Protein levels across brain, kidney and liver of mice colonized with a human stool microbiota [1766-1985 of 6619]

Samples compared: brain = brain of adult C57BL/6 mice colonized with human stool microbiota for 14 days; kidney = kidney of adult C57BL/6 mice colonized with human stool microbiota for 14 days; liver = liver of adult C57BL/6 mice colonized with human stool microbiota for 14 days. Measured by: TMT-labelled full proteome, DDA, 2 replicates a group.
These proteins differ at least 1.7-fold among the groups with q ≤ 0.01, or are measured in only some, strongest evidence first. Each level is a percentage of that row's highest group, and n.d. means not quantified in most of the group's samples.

  Npas1 (Neuronal PAS domain-containing protein 1) [P97459] | brain = 25, kidney = 100, liver = 37
  Lgalsl (Galectin-related protein) [Q8VED9] | brain = 100, kidney = 25, liver = 32
  Q9D9C7 (Uncharacterized protein C3orf62 homolog) | brain = 21, kidney = 63, liver = 100
  Abcg5 (ATP-binding cassette sub-family G member 5) [Q99PE8] | brain = 24, kidney = 24, liver = 100
  P33monox (Putative monooxygenase p33MONOX) [Q9DBN4] | brain = 49, kidney = 100, liver = 25
  Nrg2 (Pro-neuregulin-2, membrane-bound isoform) [P56974] | brain = 100, kidney = 24, liver = 26
  Adgrb1 (Adhesion G protein-coupled receptor B1) [Q3UHD1] | brain = 100, kidney = 22, liver = 23
  Slc43a1 (Large neutral amino acids transporter small subunit 3) [Q8BSM7] | brain = 24, kidney = 80, liver = 100
  Igha (Immunoglobulin heavy constant alpha) [A0A0A6YXW6] | brain = 20, kidney = 40, liver = 100
  B3galt5 (Beta-1,3-galactosyltransferase 5) [Q9JI67] | brain = 58, kidney = 100, liver = 25
  Rnf150 (RING finger protein 150) [Q5DTZ6] | brain = 100, kidney = 24, liver = 24
  Lrrc59 (Leucine-rich repeat-containing protein 59) [Q922Q8] | brain = 25, kidney = 31, liver = 100
  Mfsd6 (Major facilitator superfamily domain-containing protein 6) [Q8CBH5] | brain = 100, kidney = 30, liver = 24
  Ppib (Peptidyl-prolyl cis-trans isomerase B) [P24369] | brain = 24, kidney = 44, liver = 100
  Arhgap26 (Rho GTPase-activating protein 26) [Q6ZQ82] | brain = 100, kidney = 29, liver = 24
  Bex2 (Protein BEX2) [Q9WTZ8] | brain = 100, kidney = 22, liver = 36
  Arxes1 (Adipocyte-related X-chromosome expressed sequence 1) [C0HK79] | brain = 100, kidney = 24, liver = 25
  Snph (Syntaphilin) [Q80U23] | brain = 100, kidney = 25, liver = 32
  Cox7a1 (Cytochrome c oxidase subunit 7A1, mitochondrial) [P56392] | brain = 24, kidney = 100, liver = 25
  Serpina1e (Alpha-1-antitrypsin 1-5) [Q00898] | brain = 20, kidney = 100, liver = 84
  Dact3 (Dapper homolog 3) [Q0PHV7] | brain = 100, kidney = 25, liver = 27
  Plch2 (1-phosphatidylinositol 4,5-bisphosphate phosphodiesterase eta-2) [A2AP18] | brain = 100, kidney = 25, liver = 30
  Tmcc2 (Transmembrane and coiled-coil domains protein 2) [Q80W04] | brain = 100, kidney = 25, liver = 33
  Chga (Chromogranin-A) [P26339] | brain = 100, kidney = 22, liver = 22
  Dnajc1 (DnaJ homolog subfamily C member 1) [Q61712] | brain = 25, kidney = 62, liver = 100
  Gfra2 (GDNF family receptor alpha-2) [O08842] | brain = 100, kidney = 25, liver = 29
  Lrrfip1 (Leucine-rich repeat flightless-interacting protein 1) [Q3UZ39] | brain = 25, kidney = 62, liver = 100
  Rasgrp1 (RAS guanyl-releasing protein 1) [Q9Z1S3] | brain = 100, kidney = 23, liver = 33
  Clec4g (C-type lectin domain family 4 member G) [Q8BNX1] | brain = 25, kidney = 25, liver = 100
  Phlda1 (Pleckstrin homology-like domain family A member 1) [Q62392] | brain = 33, kidney = 24, liver = 100
  Grhpr (Glyoxylate reductase/hydroxypyruvate reductase) [Q91Z53] | brain = 24, kidney = 77, liver = 100
  Mob3c (MOB kinase activator 3C) [Q8BJG4] | brain = 25, kidney = 39, liver = 100
  Baiap2 (BAR/IMD domain-containing adapter protein 2) [Q8BKX1] | brain = 100, kidney = 28, liver = 25
  Ccdc136 (Coiled-coil domain-containing protein 136) [Q3TVA9] | brain = 100, kidney = 25, liver = 31
  Gstp2 (Glutathione S-transferase P 2) [P46425] | brain = 21, kidney = 26, liver = 100
  Vsig4 (V-set and immunoglobulin domain-containing 4) [F6TUL9] | brain = 25, kidney = 52, liver = 100
  Ano3 (Anoctamin-3) [A2AHL1] | brain = 100, kidney = 24, liver = 27
  Prrt1 (Proline-rich transmembrane protein 1) [O35449] | brain = 100, kidney = 25, liver = 37
  Clvs2 (Clavesin-2) [Q8BG92] | brain = 100, kidney = 18, liver = 27
  Aifm3 (Apoptosis-inducing factor 3) [Q3TY86] | brain = 100, kidney = 25, liver = 25
  Cacnb4 (Voltage-dependent L-type calcium channel subunit beta-4) [Q8R0S4] | brain = 100, kidney = 23, liver = 41
  Pcmt1 (Protein-L-isoaspartate(D-aspartate) O-methyltransferase) [P23506] | brain = 100, kidney = 30, liver = 25
  Znf462 (Zinc finger protein 462) [B1AWL2] | brain = 25, kidney = 100, liver = 60
  Brk1 (Protein BRICK1) [Q91VR8] | brain = 100, kidney = 32, liver = 25
  Tmeff2 (Tomoregulin-2) [Q9QYM9] | brain = 100, kidney = 24, liver = 22
  Col6a1 (Collagen alpha-1(VI) chain) [Q04857] | brain = 25, kidney = 100, liver = 57
  Fmn2 (Formin-2) [Q9JL04] | brain = 100, kidney = 25, liver = 36
  Ttr (Transthyretin) [P07309] | brain = 23, kidney = 79, liver = 100
  Pitpnm2 (Membrane-associated phosphatidylinositol transfer protein 2) [Q6ZPQ6] | brain = 100, kidney = 24, liver = 30
  Lap3 (Cytosol aminopeptidase) [Q9CPY7] | brain = 24, kidney = 94, liver = 100
  Eci1 (Enoyl-CoA delta isomerase 1, mitochondrial) [P42125] | brain = 24, kidney = 62, liver = 100
  Nell2 (Protein kinase C-binding protein NELL2) [Q61220] | brain = 100, kidney = 25, liver = 28
  Loxl2 (Lysyl oxidase homolog 2) [P58022] | brain = 24, kidney = 100, liver = 76
  Inpp5a (Inositol polyphosphate-5-phosphatase A) [Q7TNC9] | brain = 100, kidney = 31, liver = 25
  Tmed5 (Transmembrane emp24 domain-containing protein 5) [Q9CXE7] | brain = 24, kidney = 40, liver = 100
  Gdpd2 (Glycerophosphoinositol inositolphosphodiesterase GDPD2) [Q9ESM6] | brain = 100, kidney = 18, liver = 18
  Dbt (Lipoamide acyltransferase component of branched-chain alpha-keto acid dehydrogenase complex, mitochondrial) [P53395] | brain = 25, kidney = 100, liver = 97
  Slc30a10 (Calcium/manganese antiporter SLC30A10) [Q3UVU3] | brain = 68, kidney = 25, liver = 100
  Zcchc24 (Zinc finger CCHC domain-containing protein 24) [B2RVL6] | brain = 51, kidney = 25, liver = 100
  Calm1 (Calmodulin-1) [P0DP26] | brain = 100, kidney = 27, liver = 25
  Larp1b (La ribonucleoprotein 1B) [F6U5V1] | brain = 25, kidney = 74, liver = 100
  Spag1 (Sperm-associated antigen 1) [Q80ZX8] | brain = 100, kidney = 34, liver = 25
  Spint1 (Kunitz-type protease inhibitor 1) [Q9R097] | brain = 24, kidney = 100, liver = 36
  Bace1 (Beta-secretase 1) [P56818] | brain = 100, kidney = 25, liver = 27
  Dnajb2 (DnaJ homolog subfamily B member 2) [Q9QYI5] | brain = 100, kidney = 25, liver = 43
  Sqle (Squalene monooxygenase) [P52019] | brain = 22, kidney = 36, liver = 100
  Tfcp2l1 (Transcription factor CP2-like protein 1) [Q3UNW5] | brain = 23, kidney = 100, liver = 49
  Cideb (Lipid transferase CIDEB) [O70303] | brain = 25, kidney = 69, liver = 100
  Sptbn1 (Spectrin beta chain, non-erythrocytic 1) [Q62261] | brain = 100, kidney = 53, liver = 25
  Ebp (3-beta-hydroxysteroid-Delta(8),Delta(7)-isomerase) [P70245] | brain = 19, kidney = 35, liver = 100
  Epn2 (Epsin-2) [Q8CHU3] | brain = 100, kidney = 30, liver = 25
  Chrm3 (Muscarinic acetylcholine receptor M3) [Q9ERZ3] | brain = 100, kidney = 24, liver = 28
  Adcy2 (Adenylate cyclase type 2) [Q80TL1] | brain = 100, kidney = 25, liver = 25
  Creld2 (Protein disulfide isomerase Creld2) [Q9CYA0] | brain = 25, kidney = 43, liver = 100
  Rims1 (Regulating synaptic membrane exocytosis protein 1) [Q99NE5] | brain = 100, kidney = 25, liver = 25
  Pid1 (PTB-containing, cubilin and LRP1-interacting protein) [Q3UBG2] | brain = 39, kidney = 25, liver = 100
  Ppme1 (Protein phosphatase methylesterase 1) [Q8BVQ5] | brain = 100, kidney = 29, liver = 25
  Eps8l2 (Epidermal growth factor receptor kinase substrate 8-like protein 2) [Q99K30] | brain = 25, kidney = 100, liver = 70
  Isoc2a (Isochorismatase domain-containing protein 2A) [P85094] | brain = 25, kidney = 100, liver = 85
  Pik3ip1 (Phosphoinositide-3-kinase-interacting protein 1) [Q7TMJ8] | brain = 100, kidney = 50, liver = 22
  Ahcyl1 (S-adenosylhomocysteine hydrolase-like protein 1) [Q80SW1] | brain = 100, kidney = 34, liver = 25
  Plxna1 (Plexin-A1) [P70206] | brain = 100, kidney = 28, liver = 25
  Fam25a (Protein FAM25A) [Q8CF02] | brain = 25, kidney = 42, liver = 100
  Adcy9 (Adenylate cyclase type 9) [P51830] | brain = 100, kidney = 25, liver = 27
  Hsbp1 (Heat shock factor-binding protein 1) [Q9CQZ1] | brain = 100, kidney = 33, liver = 25
  Apeh (Acylamino-acid-releasing enzyme) [Q8R146] | brain = 25, kidney = 100, liver = 59
  P01637 (Ig kappa chain V-V region T1) | brain = 25, kidney = 90, liver = 100
  Lonp2 (Lon protease homolog 2, peroxisomal) [Q9DBN5] | brain = 25, kidney = 56, liver = 100
  Kyat1 (Kynurenine--oxoglutarate transaminase 1) [Q8BTY1] | brain = 24, kidney = 66, liver = 100
  Hspa5 (Endoplasmic reticulum chaperone BiP) [P20029] | brain = 25, kidney = 41, liver = 100
  Slc32a1 (Vesicular inhibitory amino acid transporter) [O35633] | brain = 100, kidney = 25, liver = 29
  Hap1 (Huntingtin-associated protein 1) [O35668] | brain = 100, kidney = 19, liver = 20
  Nyap2 (Neuronal tyrosine-phosphorylated phosphoinositide-3-kinase adapter 2) [Q8BM65] | brain = 100, kidney = 25, liver = 29
  Tmem100 (Transmembrane protein 100) [Q9CQG9] | brain = 100, kidney = 26, liver = 25
  Gk5 (Glycerol kinase 5) [Q8BX05] | brain = 37, kidney = 100, liver = 25
  Ddost (Dolichyl-diphosphooligosaccharide--protein glycosyltransferase 48 kDa subunit) [O54734] | brain = 25, kidney = 53, liver = 100
  Fga (Fibrinogen alpha chain) [E9PV24] | brain = 25, kidney = 81, liver = 100
  Rundc3a (RUN domain-containing protein 3A) [O08576] | brain = 100, kidney = 24, liver = 22
  Ggps1 (Geranylgeranyl pyrophosphate synthase) [Q9WTN0] | brain = 100, kidney = 40, liver = 25
  Ttc7b (Tetratricopeptide repeat protein 7B) [E9Q6P5] | brain = 100, kidney = 25, liver = 25
  Macrod2 (ADP-ribose glycohydrolase MACROD2) [Q3UYG8] | brain = 100, kidney = 22, liver = 47
  Galnt3 (Polypeptide N-acetylgalactosaminyltransferase 3) [P70419] | brain = 25, kidney = 100, liver = 34
  Gdpd1 (Lysophospholipase D GDPD1) [Q9CRY7] | brain = 100, kidney = 25, liver = 36
  Sh3tc1 (SH3 domain and tetratricopeptide repeats 1) [G3X9F6] | brain = 25, kidney = 100, liver = 45
  Tchp (Trichoplein keratin filament-binding protein) [Q3TVW5] | brain = 24, kidney = 100, liver = 62
  Crp (C-reactive protein) [P14847] | brain = 24, kidney = 51, liver = 100
  Apba1 (Amyloid-beta A4 precursor protein-binding family A member 1) [B2RUJ5] | brain = 100, kidney = 25, liver = 29
  Serpini2 (Serpin I2) [Q9JK88] | brain = 14, kidney = 13, liver = 100
  Flnb (Filamin-B) [Q80X90] | brain = 25, kidney = 100, liver = 69
  Slitrk2 (SLIT and NTRK-like protein 2) [Q810C0] | brain = 100, kidney = 25, liver = 30
  Cracd (Capping protein-inhibiting regulator of actin dynamics) [Q5PR69] | brain = 100, kidney = 25, liver = 36
  Itih1 (Inter-alpha-trypsin inhibitor heavy chain H1) [Q61702] | brain = 25, kidney = 71, liver = 100
  Ankrd29 (Ankyrin repeat domain 29) [D3YVV3] | brain = 100, kidney = 24, liver = 26
  Begain (Brain-enriched guanylate kinase-associated protein) [Q68EF6] | brain = 100, kidney = 25, liver = 30
  St3gal6 (Type 2 lactosamine alpha-2,3-sialyltransferase) [Q8VIB3] | brain = 39, kidney = 100, liver = 25
  Pxdc1 (PX domain-containing protein 1) [Q8JZU6] | brain = 28, kidney = 25, liver = 100
  Lrch2 (Leucine-rich repeat and calponin homology domain-containing protein 2) [Q3UMG5] | brain = 100, kidney = 27, liver = 26
  Map7d1 (MAP7 domain-containing protein 1) [A2AJI0] | brain = 100, kidney = 26, liver = 30
  Cdk14 (Cyclin-dependent kinase 14) [O35495] | brain = 100, kidney = 25, liver = 31
  Ephb2 (Ephrin type-B receptor 2) [P54763] | brain = 100, kidney = 27, liver = 26
  Slc12a2 (Solute carrier family 12 member 2) [P55012] | brain = 100, kidney = 36, liver = 23
  Ppp1r16b (Protein phosphatase 1 regulatory inhibitor subunit 16B) [Q8VHQ3] | brain = 100, kidney = 34, liver = 22
  Mapk1 (Mitogen-activated protein kinase 1) [P63085] | brain = 100, kidney = 28, liver = 26
  Psip1 (PC4 and SFRS1-interacting protein) [Q99JF8] | brain = 100, kidney = 26, liver = 26
  Mmut (Methylmalonyl-CoA mutase, mitochondrial) [P16332] | brain = 26, kidney = 92, liver = 100
  Apcs (Serum amyloid P-component) [P12246] | brain = 25, kidney = 48, liver = 100
  Sec61b (Protein transport protein Sec61 subunit beta) [Q9CQS8] | brain = 25, kidney = 36, liver = 100
  Mapk8ip3 (C-Jun-amino-terminal kinase-interacting protein 3) [Q9ESN9] | brain = 100, kidney = 25, liver = 29
  Ephb6 (Ephrin type-B receptor 6) [O08644] | brain = 100, kidney = 26, liver = 32
  Slc8a3 (Sodium/calcium exchanger 3) [S4R2P9] | brain = 100, kidney = 25, liver = 28
  Gsk3b (Glycogen synthase kinase-3 beta) [Q9WV60] | brain = 100, kidney = 29, liver = 26
  Scrn2 (Secernin-2) [Q8VCA8] | brain = 23, kidney = 100, liver = 75
  Mtus1 (Microtubule-associated tumor suppressor 1 homolog) [Q5HZI1] | brain = 26, kidney = 55, liver = 100
  Iqgap1 (Ras GTPase-activating-like protein IQGAP1) [Q9JKF1] | brain = 26, kidney = 100, liver = 31
  Cbln4 (Cerebellin-4) [Q8BME9] | brain = 100, kidney = 23, liver = 26
  Adi1 (Acireductone dioxygenase) [Q99JT9] | brain = 24, kidney = 31, liver = 100
  Lsr (Lipolysis-stimulated lipoprotein receptor) [Q99KG5] | brain = 26, kidney = 43, liver = 100
  Sptan1 (Spectrin alpha chain, non-erythrocytic 1) [P16546] | brain = 100, kidney = 42, liver = 25
  Crybb1 (Beta-crystallin B1) [Q9WVJ5] | brain = 100, kidney = 22, liver = 23
  Dap (Death-associated protein 1) [Q91XC8] | brain = 26, kidney = 41, liver = 100
  Oscp1 (Protein OSCP1) [Q8BHW2] | brain = 100, kidney = 26, liver = 28
  Cyth2 (Cytohesin-2) [P63034] | brain = 100, kidney = 31, liver = 22
  Pafah1b2 (Platelet-activating factor acetylhydrolase IB subunit alpha2) [Q61206] | brain = 100, kidney = 35, liver = 25
  Slc4a3 (Anion exchange protein 3) [P16283] | brain = 100, kidney = 25, liver = 30
  Edil3 (EGF-like repeat and discoidin I-like domain-containing protein 3) [O35474] | brain = 100, kidney = 31, liver = 26
  Ormdl1 (ORM1-like protein 1) [Q921I0] | brain = 26, kidney = 51, liver = 100
  Impact (Protein IMPACT) [O55091] | brain = 100, kidney = 26, liver = 27
  Aplp1 (Amyloid beta precursor like protein 1) [Q03157] | brain = 100, kidney = 26, liver = 33
  Kcnab3 (Voltage-gated potassium channel subunit beta-3) [P97382] | brain = 100, kidney = 26, liver = 32
  Retsat (All-trans-retinol 13,14-reductase) [Q64FW2] | brain = 26, kidney = 66, liver = 100
  Mov10 (Putative helicase MOV-10) [P23249] | brain = 25, kidney = 64, liver = 100
  Ttll1 (Polyglutamylase complex subunit TTLL1) [Q91V51] | brain = 100, kidney = 29, liver = 25
  Sptbn2 (Spectrin beta chain) [Q68FG2] | brain = 100, kidney = 26, liver = 38
  Scly (Selenocysteine lyase) [Q9JLI6] | brain = 26, kidney = 75, liver = 100
  Folh1 (Glutamate carboxypeptidase 2) [O35409] | brain = 41, kidney = 100, liver = 26
  Arg2 (Arginase-2, mitochondrial) [O08691] | brain = 31, kidney = 100, liver = 26
  Slc8a1 (Sodium/calcium exchanger 1) [P70414] | brain = 100, kidney = 51, liver = 25
  Slc44a1 (Choline transporter-like protein 1) [Q6X893] | brain = 100, kidney = 35, liver = 26
  Lrrtm4 (Leucine-rich repeat transmembrane neuronal protein 4) [Q80XG9] | brain = 100, kidney = 26, liver = 32
  Sh2d5 (SH2 domain-containing protein 5) [Q8JZW5] | brain = 100, kidney = 24, liver = 26
  Fam171a2 (Protein FAM171A2) [A2A699] | brain = 100, kidney = 26, liver = 32
  Rilpl1 (RILP-like protein 1) [Q9JJC6] | brain = 100, kidney = 44, liver = 26
  Me3 (NADP-dependent malic enzyme, mitochondrial) [Q8BMF3] | brain = 100, kidney = 68, liver = 26
  Znf385b (Zinc finger protein 385B) [Q8BXJ8] | brain = 100, kidney = 26, liver = 49
  Selenow (Selenoprotein W) [P63300] | brain = 100, kidney = 26, liver = 49
  Miga1 (Mitoguardin 1) [Q4QQM5] | brain = 100, kidney = 35, liver = 24
  Mlf2 (Myeloid leukemia factor 2) [Q99KX1] | brain = 100, kidney = 25, liver = 24
  Fhl3 (Four and a half LIM domains protein 3) [Q9R059] | brain = 26, kidney = 100, liver = 28
  Pitpnm3 (Membrane-associated phosphatidylinositol transfer protein 3) [Q3UHE1] | brain = 100, kidney = 26, liver = 28
  Dhrs3 (Short-chain dehydrogenase/reductase 3) [O88876] | brain = 26, kidney = 100, liver = 89
  Cadm1 (Cell adhesion molecule 1) [Q8R5M8] | brain = 100, kidney = 26, liver = 26
  Nt5c1a (Cytosolic 5'-nucleotidase 1A) [A3KFX0] | brain = 100, kidney = 24, liver = 25
  Cnksr2 (Connector enhancer of kinase suppressor of ras 2) [Q80YA9] | brain = 100, kidney = 36, liver = 24
  Pir (Pirin) [Q9D711] | brain = 42, kidney = 26, liver = 100
  Sh2d4a (SH2 domain-containing protein 4A) [Q9D7V1] | brain = 26, kidney = 100, liver = 53
  Casp6 (Caspase-6) [O08738] | brain = 22, kidney = 75, liver = 100
  Cyp17a1 (Steroid 17-alpha-hydroxylase/17,20 lyase) [P27786] | brain = 22, kidney = 22, liver = 100
  Znf827 (Zinc finger protein 827) [Q505G8] | brain = 100, kidney = 65, liver = 25
  Fads1 (Acyl-CoA (8-3)-desaturase) [Q920L1] | brain = 28, kidney = 26, liver = 100
  H1f10 (H1 histone family, member X) [Q80ZM5] | brain = 100, kidney = 35, liver = 24
  Rdh16 (Retinol dehydrogenase 16) [O54909] | brain = 26, kidney = 47, liver = 100
  Amer2 (APC membrane recruitment protein 2) [Q8CCJ4] | brain = 100, kidney = 25, liver = 25
  Lancl2 (LanC-like protein 2) [Q9JJK2] | brain = 100, kidney = 27, liver = 26
  Mthfd1l (Monofunctional C1-tetrahydrofolate synthase, mitochondrial) [Q3V3R1] | brain = 100, kidney = 24, liver = 28
  Fbn1 (Fibrillin-1) [Q61554] | brain = 24, kidney = 100, liver = 24
  Thap4 (Peroxynitrite isomerase THAP4) [Q6P3Z3] | brain = 26, kidney = 100, liver = 33
  Hsp90b1 (Endoplasmin) [P08113] | brain = 26, kidney = 39, liver = 100
  Cnn2 (Calponin-2) [Q08093] | brain = 26, kidney = 100, liver = 39
  Ntn1 (Netrin-1) [O09118] | brain = 32, kidney = 100, liver = 26
  Gstm7 (Glutathione S-transferase Mu 7) [Q80W21] | brain = 43, kidney = 25, liver = 100
  Tmem240 (Transmembrane protein 240) [B2RWJ3] | brain = 82, kidney = 26, liver = 100
  Gng10 (Guanine nucleotide-binding protein G(I)/G(S)/G(O) subunit gamma-10) [Q9CXP8] | brain = 100, kidney = 29, liver = 26
  Hmgxb3 (HMG box domain-containing 3) [Q6AXF8] | brain = 26, kidney = 37, liver = 100
  Slco3a1 (Solute carrier organic anion transporter family member 3A1) [Q8R3L5] | brain = 26, kidney = 100, liver = 33
  Clic6 (Chloride intracellular channel protein 6) [Q8BHB9] | brain = 100, kidney = 26, liver = 34
  Mlec (Malectin) [Q6ZQI3] | brain = 26, kidney = 100, liver = 52
  Armh4 (Armadillo-like helical domain-containing protein 4) [Q8BT18] | brain = 100, kidney = 26, liver = 46
  Alcam (CD166 antigen) [Q61490] | brain = 100, kidney = 26, liver = 51
  Ssr4 (Translocon-associated protein subunit delta) [Q62186] | brain = 26, kidney = 39, liver = 100
  Slc22a4 (Solute carrier family 22 member 4) [Q9Z306] | brain = 30, kidney = 100, liver = 20
  Cgnl1 (Cingulin-like protein 1) [Q6AW69] | brain = 26, kidney = 100, liver = 40
  Nckap1 (Nck-associated protein 1) [P28660] | brain = 100, kidney = 33, liver = 26
  Aoc1 (Diamine oxidase [copper-containing]) [Q8JZQ5] | brain = 100, kidney = 35, liver = 26
  Aspdh (Aspartate dehydrogenase domain-containing protein) [Q9DCQ2] | brain = 25, kidney = 44, liver = 100
  Itgb8 (Integrin beta-8) [Q0VBD0] | brain = 100, kidney = 43, liver = 22
  Dtd1 (D-aminoacyl-tRNA deacylase 1) [Q9DD18] | brain = 100, kidney = 28, liver = 26
  F10 (Coagulation factor X) [O88947] | brain = 26, kidney = 47, liver = 100
  Baalc (Brain and acute leukemia cytoplasmic protein) [Q8VHV1] | brain = 100, kidney = 26, liver = 28
  Gba1 (Lysosomal acid glucosylceramidase) [P17439] | brain = 27, kidney = 26, liver = 100
  Hecw2 (E3 ubiquitin-protein ligase HECW2) [Q6I6G8] | brain = 100, kidney = 26, liver = 29
  Cd200 (OX-2 membrane glycoprotein) [O54901] | brain = 100, kidney = 31, liver = 24
  Chaf1a (Chromatin assembly factor 1 subunit A) [Q9QWF0] | brain = 100, kidney = 25, liver = 30
  Rapgefl1 (Rap guanine nucleotide exchange factor-like 1) [Q68EF8] | brain = 100, kidney = 26, liver = 31
  Sybu (Syntabulin) [Q8BHS8] | brain = 100, kidney = 26, liver = 30
  C8a (Complement component C8 alpha chain) [Q8K182] | brain = 26, kidney = 69, liver = 100
  Trpm3 (Transient receptor potential cation channel, subfamily M, member 3) [J9S314] | brain = 100, kidney = 25, liver = 25
  Magt1 (Dolichyl-diphosphooligosaccharide--protein glycosyltransferase subunit MAGT1) [Q9CQY5] | brain = 26, kidney = 98, liver = 100
  Tmeff1 (Tomoregulin-1) [Q6PFE7] | brain = 100, kidney = 26, liver = 27
  Pdk3 ([Pyruvate dehydrogenase (acetyl-transferring)] kinase isozyme 3, mitochondrial) [Q922H2] | brain = 63, kidney = 100, liver = 24
  Cyp2u1 (Cytochrome P450 2U1) [Q9CX98] | brain = 26, kidney = 35, liver = 100